Title: Toxoplasma gondii bradyzoite cysts and tachyzoites from human myotubes and fibroblasts: negative-mode HILIC metabolite profile

Toxoplasma gondii switches between fast-replicating tachyzoites and slow-growing bradyzoites, which persist inside tissue cysts in muscle and brain. Here cysts were matured for 28 days in differentiated human KD3 skeletal muscle myotubes, released by needle passage and captured on magnetic beads coated with the cyst-wall lectin DBA. Tachyzoites were grown for 48 h in the same myotubes or in human foreskin fibroblasts and purified by filtration. Polar metabolites were extracted in acetonitrile and measured by hydrophilic-interaction LC-MS in negative ion mode.

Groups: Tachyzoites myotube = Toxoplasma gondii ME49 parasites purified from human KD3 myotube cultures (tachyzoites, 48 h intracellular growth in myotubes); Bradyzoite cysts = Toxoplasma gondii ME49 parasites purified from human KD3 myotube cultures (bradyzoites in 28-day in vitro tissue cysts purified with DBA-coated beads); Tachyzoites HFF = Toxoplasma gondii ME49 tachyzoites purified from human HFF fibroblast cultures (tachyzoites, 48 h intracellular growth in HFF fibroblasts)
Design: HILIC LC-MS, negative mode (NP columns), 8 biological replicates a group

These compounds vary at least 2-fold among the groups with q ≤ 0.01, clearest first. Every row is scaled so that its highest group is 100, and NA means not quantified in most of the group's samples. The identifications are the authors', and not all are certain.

molecule	Tachyzoites myotube	Bradyzoite cysts	Tachyzoites HFF
Leucine	5	100	18
Succinic acid	52	10	100
Valine	5	100	25
Taurine	100	20	51
Linoleic acid	18	100	5
Isoleucine	19	100	73

The branched-chain amino acids leucine, valine and isoleucine are highest in the cyst preparations, while succinate, a TCA cycle intermediate, is lowest there, fitting a quiescent stage with reduced TCA activity. Cysts were purified with albumin-containing washes and beads, whereas tachyzoites were not, so the higher fatty acid signal in cysts, such as linoleic acid, may partly come from albumin-bound lipid. Cyst and tachyzoite cultures were also kept in different media, and some host myotube material can remain in any parasite preparation. The eight replicates per group come from two independent experiments with four replicates each.